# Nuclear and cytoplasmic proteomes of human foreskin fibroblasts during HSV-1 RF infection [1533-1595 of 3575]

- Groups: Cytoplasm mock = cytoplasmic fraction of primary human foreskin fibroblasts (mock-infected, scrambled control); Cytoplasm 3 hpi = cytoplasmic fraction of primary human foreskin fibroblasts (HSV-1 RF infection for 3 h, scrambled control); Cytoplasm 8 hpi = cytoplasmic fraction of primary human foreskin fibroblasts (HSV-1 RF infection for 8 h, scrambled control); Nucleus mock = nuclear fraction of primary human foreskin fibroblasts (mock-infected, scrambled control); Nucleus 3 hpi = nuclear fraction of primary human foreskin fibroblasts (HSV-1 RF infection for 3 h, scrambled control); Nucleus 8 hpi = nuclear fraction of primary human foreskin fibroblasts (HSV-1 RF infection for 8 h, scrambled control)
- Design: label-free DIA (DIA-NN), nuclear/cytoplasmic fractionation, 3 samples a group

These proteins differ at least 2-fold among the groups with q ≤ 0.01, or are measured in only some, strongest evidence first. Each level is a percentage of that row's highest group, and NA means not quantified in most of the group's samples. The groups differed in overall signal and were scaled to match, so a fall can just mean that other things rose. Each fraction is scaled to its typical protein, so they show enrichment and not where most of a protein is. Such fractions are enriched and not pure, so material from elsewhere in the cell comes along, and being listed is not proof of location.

{"gene name": "RBBP6", "accession": "Q7Z6E9", "name": "E3 ubiquitin-protein ligase RBBP6", "Cytoplasm mock": 12, "Cytoplasm 3 hpi": "NA", "Cytoplasm 8 hpi": "NA", "Nucleus mock": 78, "Nucleus 3 hpi": 95, "Nucleus 8 hpi": 100}
{"gene name": "RFX1", "accession": "P22670", "name": "MHC class II regulatory factor RFX1", "Cytoplasm mock": 23, "Cytoplasm 3 hpi": 21, "Cytoplasm 8 hpi": 20, "Nucleus mock": 53, "Nucleus 3 hpi": 74, "Nucleus 8 hpi": 100}
{"gene name": "SCRIB", "accession": "Q14160", "name": "Protein scribble homolog", "Cytoplasm mock": 31, "Cytoplasm 3 hpi": 35, "Cytoplasm 8 hpi": 32, "Nucleus mock": 100, "Nucleus 3 hpi": 99, "Nucleus 8 hpi": 97}
{"gene name": "PXN", "accession": "P49023", "name": "Paxillin", "Cytoplasm mock": 100, "Cytoplasm 3 hpi": 99, "Cytoplasm 8 hpi": 87, "Nucleus mock": 24, "Nucleus 3 hpi": "NA", "Nucleus 8 hpi": 12}
{"gene name": "CCN1", "accession": "O00622", "name": "CCN family member 1", "Cytoplasm mock": 50, "Cytoplasm 3 hpi": 43, "Cytoplasm 8 hpi": 21, "Nucleus mock": 100, "Nucleus 3 hpi": 72, "Nucleus 8 hpi": 77}
{"gene name": "RPLP0", "accession": "P05388", "name": "Large ribosomal subunit protein uL10", "Cytoplasm mock": 98, "Cytoplasm 3 hpi": 97, "Cytoplasm 8 hpi": 100, "Nucleus mock": 30, "Nucleus 3 hpi": 26, "Nucleus 8 hpi": 41}
{"gene name": "VPS4A", "accession": "Q9UN37", "name": "Vacuolar protein sorting-associated protein 4A", "Cytoplasm mock": 92, "Cytoplasm 3 hpi": 87, "Cytoplasm 8 hpi": 100, "Nucleus mock": 25, "Nucleus 3 hpi": 29, "Nucleus 8 hpi": 40}
{"gene name": "GTF3C5", "accession": "Q9Y5Q8", "name": "General transcription factor 3C polypeptide 5", "Cytoplasm mock": 18, "Cytoplasm 3 hpi": 19, "Cytoplasm 8 hpi": 19, "Nucleus mock": 100, "Nucleus 3 hpi": 99, "Nucleus 8 hpi": 61}
{"gene name": "DYNC1I2", "accession": "Q13409", "name": "Cytoplasmic dynein 1 intermediate chain 2", "Cytoplasm mock": 78, "Cytoplasm 3 hpi": 100, "Cytoplasm 8 hpi": 77, "Nucleus mock": 18, "Nucleus 3 hpi": 13, "Nucleus 8 hpi": 18}
{"gene name": "HNRNPA1", "accession": "P09651", "name": "Heterogeneous nuclear ribonucleoprotein A1", "Cytoplasm mock": 26, "Cytoplasm 3 hpi": 20, "Cytoplasm 8 hpi": 28, "Nucleus mock": 82, "Nucleus 3 hpi": 100, "Nucleus 8 hpi": 93}
{"gene name": "ITGA5", "accession": "P08648", "name": "Integrin alpha-5", "Cytoplasm mock": 100, "Cytoplasm 3 hpi": 90, "Cytoplasm 8 hpi": 99, "Nucleus mock": 20, "Nucleus 3 hpi": 21, "Nucleus 8 hpi": 28}
{"gene name": "ECM1", "accession": "Q16610", "name": "Extracellular matrix protein 1", "Cytoplasm mock": 30, "Cytoplasm 3 hpi": 28, "Cytoplasm 8 hpi": 13, "Nucleus mock": 41, "Nucleus 3 hpi": "NA", "Nucleus 8 hpi": 100}
{"gene name": "C1D", "accession": "Q13901", "name": "Nuclear nucleic acid-binding protein C1D", "Cytoplasm mock": "NA", "Cytoplasm 3 hpi": "NA", "Cytoplasm 8 hpi": 10, "Nucleus mock": 100, "Nucleus 3 hpi": 99, "Nucleus 8 hpi": 70}
{"gene name": "FLNB", "accession": "O75369", "name": "Filamin-B", "Cytoplasm mock": 95, "Cytoplasm 3 hpi": 100, "Cytoplasm 8 hpi": 99, "Nucleus mock": 26, "Nucleus 3 hpi": 36, "Nucleus 8 hpi": 53}
{"gene name": "AFF4", "accession": "Q9UHB7", "name": "AF4/FMR2 family member 4", "Cytoplasm mock": 18, "Cytoplasm 3 hpi": 19, "Cytoplasm 8 hpi": 15, "Nucleus mock": 80, "Nucleus 3 hpi": 100, "Nucleus 8 hpi": 66}
{"gene name": "VKORC1L1", "accession": "Q8N0U8", "name": "Vitamin K epoxide reductase complex subunit 1-like protein 1", "Cytoplasm mock": 76, "Cytoplasm 3 hpi": 88, "Cytoplasm 8 hpi": 100, "Nucleus mock": 13, "Nucleus 3 hpi": 12, "Nucleus 8 hpi": 8}
{"gene name": "AP3B1", "accession": "O00203", "name": "AP-3 complex subunit beta-1", "Cytoplasm mock": 91, "Cytoplasm 3 hpi": 91, "Cytoplasm 8 hpi": 100, "Nucleus mock": 25, "Nucleus 3 hpi": 21, "Nucleus 8 hpi": 22}
{"gene name": "IARS1", "accession": "P41252", "name": "Isoleucine--tRNA ligase, cytoplasmic", "Cytoplasm mock": 96, "Cytoplasm 3 hpi": 99, "Cytoplasm 8 hpi": 100, "Nucleus mock": 35, "Nucleus 3 hpi": 24, "Nucleus 8 hpi": 30}
{"gene name": "ARL8A/ARL8B", "accession": "Q96BM9", "name": "ADP-ribosylation factor-like protein 8A", "Cytoplasm mock": 89, "Cytoplasm 3 hpi": 100, "Cytoplasm 8 hpi": 94, "Nucleus mock": 24, "Nucleus 3 hpi": 23, "Nucleus 8 hpi": 30}
{"gene name": "CD58", "accession": "P19256", "name": "Lymphocyte function-associated antigen 3", "Cytoplasm mock": 14, "Cytoplasm 3 hpi": "NA", "Cytoplasm 8 hpi": 16, "Nucleus mock": 67, "Nucleus 3 hpi": 70, "Nucleus 8 hpi": 100}
{"gene name": "TSPO", "accession": "P30536", "name": "Translocator protein", "Cytoplasm mock": 19, "Cytoplasm 3 hpi": 17, "Cytoplasm 8 hpi": 22, "Nucleus mock": 60, "Nucleus 3 hpi": 88, "Nucleus 8 hpi": 100}
{"gene name": "ITGA2", "accession": "P17301", "name": "Integrin alpha-2", "Cytoplasm mock": 91, "Cytoplasm 3 hpi": 92, "Cytoplasm 8 hpi": 100, "Nucleus mock": 25, "Nucleus 3 hpi": 22, "Nucleus 8 hpi": 29}
{"gene name": "SCRN1", "accession": "Q12765", "name": "Secernin-1", "Cytoplasm mock": 85, "Cytoplasm 3 hpi": 95, "Cytoplasm 8 hpi": 100, "Nucleus mock": 13, "Nucleus 3 hpi": 17, "Nucleus 8 hpi": 13}
{"gene name": "DPM1", "accession": "O60762", "name": "Dolichol-phosphate mannosyltransferase subunit 1", "Cytoplasm mock": 94, "Cytoplasm 3 hpi": 94, "Cytoplasm 8 hpi": 100, "Nucleus mock": 24, "Nucleus 3 hpi": 29, "Nucleus 8 hpi": 34}
{"gene name": "NCOR2", "accession": "Q9Y618", "name": "Nuclear receptor corepressor 2", "Cytoplasm mock": 29, "Cytoplasm 3 hpi": 20, "Cytoplasm 8 hpi": 26, "Nucleus mock": 80, "Nucleus 3 hpi": 100, "Nucleus 8 hpi": 42}
{"gene name": "TOX4", "accession": "O94842", "name": "TOX high mobility group box family member 4", "Cytoplasm mock": 10, "Cytoplasm 3 hpi": 12, "Cytoplasm 8 hpi": 13, "Nucleus mock": 98, "Nucleus 3 hpi": 100, "Nucleus 8 hpi": 80}
{"gene name": "MED18", "accession": "Q9BUE0", "name": "Mediator of RNA polymerase II transcription subunit 18", "Cytoplasm mock": 8, "Cytoplasm 3 hpi": "NA", "Cytoplasm 8 hpi": 22, "Nucleus mock": 80, "Nucleus 3 hpi": 100, "Nucleus 8 hpi": 92}
{"gene name": "SETD2", "accession": "Q9BYW2", "name": "Histone-lysine N-methyltransferase SETD2", "Cytoplasm mock": 14, "Cytoplasm 3 hpi": 15, "Cytoplasm 8 hpi": "NA", "Nucleus mock": 63, "Nucleus 3 hpi": 54, "Nucleus 8 hpi": 100}
{"gene name": "PDHA1", "accession": "P08559", "name": "Pyruvate dehydrogenase E1 component subunit alpha, somatic form, mitochondrial", "Cytoplasm mock": 98, "Cytoplasm 3 hpi": 100, "Cytoplasm 8 hpi": 93, "Nucleus mock": 43, "Nucleus 3 hpi": 12, "Nucleus 8 hpi": 30}
{"gene name": "MYL3", "accession": "P08590", "name": "Myosin light chain 3", "Cytoplasm mock": 24, "Cytoplasm 3 hpi": 16, "Cytoplasm 8 hpi": 22, "Nucleus mock": 100, "Nucleus 3 hpi": 92, "Nucleus 8 hpi": 41}
{"gene name": "GMPS", "accession": "P49915", "name": "GMP synthase [glutamine-hydrolyzing]", "Cytoplasm mock": 97, "Cytoplasm 3 hpi": 96, "Cytoplasm 8 hpi": 100, "Nucleus mock": 14, "Nucleus 3 hpi": "NA", "Nucleus 8 hpi": 28}
{"gene name": "DRG1", "accession": "Q9Y295", "name": "Developmentally-regulated GTP-binding protein 1", "Cytoplasm mock": 100, "Cytoplasm 3 hpi": 91, "Cytoplasm 8 hpi": 92, "Nucleus mock": 21, "Nucleus 3 hpi": 15, "Nucleus 8 hpi": 21}
{"gene name": "HSD17B12", "accession": "Q53GQ0", "name": "Very-long-chain 3-oxoacyl-CoA reductase", "Cytoplasm mock": 100, "Cytoplasm 3 hpi": 88, "Cytoplasm 8 hpi": 91, "Nucleus mock": 26, "Nucleus 3 hpi": 22, "Nucleus 8 hpi": 31}
{"gene name": "TRPC1", "accession": "P48995", "name": "Short transient receptor potential channel 1", "Cytoplasm mock": "NA", "Cytoplasm 3 hpi": "NA", "Cytoplasm 8 hpi": 14, "Nucleus mock": 72, "Nucleus 3 hpi": 100, "Nucleus 8 hpi": 34}
{"gene name": "ATP5MK", "accession": "Q96IX5", "name": "ATP synthase F(0) complex subunit k, mitochondrial", "Cytoplasm mock": 83, "Cytoplasm 3 hpi": 71, "Cytoplasm 8 hpi": 100, "Nucleus mock": 16, "Nucleus 3 hpi": 12, "Nucleus 8 hpi": 16}
{"gene name": "SUB1", "accession": "P53999", "name": "Activated RNA polymerase II transcriptional coactivator p15", "Cytoplasm mock": 83, "Cytoplasm 3 hpi": 100, "Cytoplasm 8 hpi": 51, "Nucleus mock": 27, "Nucleus 3 hpi": 12, "Nucleus 8 hpi": 19}
{"gene name": "SLC1A4", "accession": "P43007", "name": "Neutral amino acid transporter A", "Cytoplasm mock": 26, "Cytoplasm 3 hpi": 29, "Cytoplasm 8 hpi": 26, "Nucleus mock": 78, "Nucleus 3 hpi": 92, "Nucleus 8 hpi": 100}
{"gene name": "SEC24B", "accession": "O95487", "name": "Protein transport protein Sec24B", "Cytoplasm mock": 89, "Cytoplasm 3 hpi": 82, "Cytoplasm 8 hpi": 100, "Nucleus mock": 27, "Nucleus 3 hpi": 23, "Nucleus 8 hpi": 34}
{"gene name": "CD47", "accession": "Q08722", "name": "Leukocyte surface antigen CD47", "Cytoplasm mock": 29, "Cytoplasm 3 hpi": 31, "Cytoplasm 8 hpi": 31, "Nucleus mock": 77, "Nucleus 3 hpi": 74, "Nucleus 8 hpi": 100}
{"gene name": "HPRT1", "accession": "P00492", "name": "Hypoxanthine-guanine phosphoribosyltransferase", "Cytoplasm mock": 95, "Cytoplasm 3 hpi": 97, "Cytoplasm 8 hpi": 100, "Nucleus mock": 22, "Nucleus 3 hpi": 16, "Nucleus 8 hpi": 16}
{"gene name": "MRPS27", "accession": "Q92552", "name": "Small ribosomal subunit protein mS27", "Cytoplasm mock": 100, "Cytoplasm 3 hpi": 99, "Cytoplasm 8 hpi": 93, "Nucleus mock": 30, "Nucleus 3 hpi": 14, "Nucleus 8 hpi": 14}
{"gene name": "SRSF4", "accession": "Q08170", "name": "Serine/arginine-rich splicing factor 4", "Cytoplasm mock": 24, "Cytoplasm 3 hpi": 27, "Cytoplasm 8 hpi": 24, "Nucleus mock": 91, "Nucleus 3 hpi": 81, "Nucleus 8 hpi": 100}
{"gene name": "PTPN9", "accession": "P43378", "name": "Tyrosine-protein phosphatase non-receptor type 9", "Cytoplasm mock": 95, "Cytoplasm 3 hpi": 89, "Cytoplasm 8 hpi": 100, "Nucleus mock": "NA", "Nucleus 3 hpi": 17, "Nucleus 8 hpi": "NA"}
{"gene name": "POLR1D", "accession": "P0DPB6", "name": "DNA-directed RNA polymerases I and III subunit RPAC2", "Cytoplasm mock": 23, "Cytoplasm 3 hpi": 22, "Cytoplasm 8 hpi": 31, "Nucleus mock": 79, "Nucleus 3 hpi": 100, "Nucleus 8 hpi": 65}
{"gene name": "PGRMC1", "accession": "O00264", "name": "Membrane-associated progesterone receptor component 1", "Cytoplasm mock": 84, "Cytoplasm 3 hpi": 65, "Cytoplasm 8 hpi": 100, "Nucleus mock": 22, "Nucleus 3 hpi": 18, "Nucleus 8 hpi": 20}
{"gene name": "COL12A1", "accession": "Q99715", "name": "Collagen alpha-1(XII) chain", "Cytoplasm mock": 66, "Cytoplasm 3 hpi": 53, "Cytoplasm 8 hpi": 21, "Nucleus mock": 100, "Nucleus 3 hpi": 47, "Nucleus 8 hpi": 41}
{"gene name": "BAZ1B", "accession": "Q9UIG0", "name": "Tyrosine-protein kinase BAZ1B", "Cytoplasm mock": "NA", "Cytoplasm 3 hpi": 25, "Cytoplasm 8 hpi": 15, "Nucleus mock": 91, "Nucleus 3 hpi": 100, "Nucleus 8 hpi": 72}
{"gene name": "IPO4", "accession": "Q8TEX9", "name": "Importin-4", "Cytoplasm mock": 96, "Cytoplasm 3 hpi": 89, "Cytoplasm 8 hpi": 100, "Nucleus mock": 17, "Nucleus 3 hpi": 17, "Nucleus 8 hpi": 17}
{"gene name": "KIFBP", "accession": "Q96EK5", "name": "KIF-binding protein", "Cytoplasm mock": 100, "Cytoplasm 3 hpi": 85, "Cytoplasm 8 hpi": 90, "Nucleus mock": 21, "Nucleus 3 hpi": 30, "Nucleus 8 hpi": 24}
{"gene name": "ARHGAP22", "accession": "Q7Z5H3", "name": "Rho GTPase-activating protein 22", "Cytoplasm mock": 21, "Cytoplasm 3 hpi": 17, "Cytoplasm 8 hpi": 21, "Nucleus mock": 72, "Nucleus 3 hpi": 87, "Nucleus 8 hpi": 100}
{"gene name": "NFKB1", "accession": "P19838", "name": "Nuclear factor NF-kappa-B p105 subunit", "Cytoplasm mock": 46, "Cytoplasm 3 hpi": 41, "Cytoplasm 8 hpi": 39, "Nucleus mock": 24, "Nucleus 3 hpi": 45, "Nucleus 8 hpi": 100}
{"gene name": "CYP51A1", "accession": "Q16850", "name": "Lanosterol 14-alpha demethylase", "Cytoplasm mock": 95, "Cytoplasm 3 hpi": 94, "Cytoplasm 8 hpi": 100, "Nucleus mock": 17, "Nucleus 3 hpi": "NA", "Nucleus 8 hpi": 17}
{"gene name": "HMGB2", "accession": "P26583", "name": "High mobility group protein B2", "Cytoplasm mock": 87, "Cytoplasm 3 hpi": 92, "Cytoplasm 8 hpi": 100, "Nucleus mock": 21, "Nucleus 3 hpi": 17, "Nucleus 8 hpi": 33}
{"gene name": "ARMC8", "accession": "Q8IUR7", "name": "Armadillo repeat-containing protein 8", "Cytoplasm mock": 23, "Cytoplasm 3 hpi": 23, "Cytoplasm 8 hpi": 31, "Nucleus mock": 92, "Nucleus 3 hpi": 100, "Nucleus 8 hpi": 33}
{"gene name": "ARF4", "accession": "P18085", "name": "ADP-ribosylation factor 4", "Cytoplasm mock": 81, "Cytoplasm 3 hpi": 87, "Cytoplasm 8 hpi": 100, "Nucleus mock": 23, "Nucleus 3 hpi": 21, "Nucleus 8 hpi": 22}
{"gene name": "XRCC4", "accession": "Q13426", "name": "DNA repair protein XRCC4", "Cytoplasm mock": 11, "Cytoplasm 3 hpi": 12, "Cytoplasm 8 hpi": 21, "Nucleus mock": "NA", "Nucleus 3 hpi": 35, "Nucleus 8 hpi": 100}
{"gene name": "RAB1A", "accession": "P62820", "name": "Ras-related protein Rab-1A", "Cytoplasm mock": 99, "Cytoplasm 3 hpi": 93, "Cytoplasm 8 hpi": 100, "Nucleus mock": 26, "Nucleus 3 hpi": 19, "Nucleus 8 hpi": 22}
{"gene name": "CACYBP", "accession": "Q9HB71", "name": "Calcyclin-binding protein", "Cytoplasm mock": 99, "Cytoplasm 3 hpi": 98, "Cytoplasm 8 hpi": 100, "Nucleus mock": 11, "Nucleus 3 hpi": "NA", "Nucleus 8 hpi": "NA"}
{"gene name": "CPSF7", "accession": "Q8N684", "name": "Cleavage and polyadenylation specificity factor subunit 7", "Cytoplasm mock": 31, "Cytoplasm 3 hpi": 34, "Cytoplasm 8 hpi": 37, "Nucleus mock": 96, "Nucleus 3 hpi": 100, "Nucleus 8 hpi": 67}
{"gene name": "PTBP2", "accession": "Q9UKA9", "name": "Polypyrimidine tract-binding protein 2", "Cytoplasm mock": 20, "Cytoplasm 3 hpi": 25, "Cytoplasm 8 hpi": 23, "Nucleus mock": 95, "Nucleus 3 hpi": 100, "Nucleus 8 hpi": 88}
{"gene name": "WASHC5", "accession": "Q12768", "name": "WASH complex subunit 5", "Cytoplasm mock": 90, "Cytoplasm 3 hpi": 91, "Cytoplasm 8 hpi": 100, "Nucleus mock": 22, "Nucleus 3 hpi": 22, "Nucleus 8 hpi": 18}
{"gene name": "FILIP1L", "accession": "Q4L180", "name": "Filamin A-interacting protein 1-like", "Cytoplasm mock": 34, "Cytoplasm 3 hpi": 33, "Cytoplasm 8 hpi": 28, "Nucleus mock": 42, "Nucleus 3 hpi": 100, "Nucleus 8 hpi": 89}
{"gene name": "IPO5", "accession": "O00410", "name": "Importin-5", "Cytoplasm mock": 96, "Cytoplasm 3 hpi": 86, "Cytoplasm 8 hpi": 100, "Nucleus mock": 26, "Nucleus 3 hpi": 33, "Nucleus 8 hpi": 40}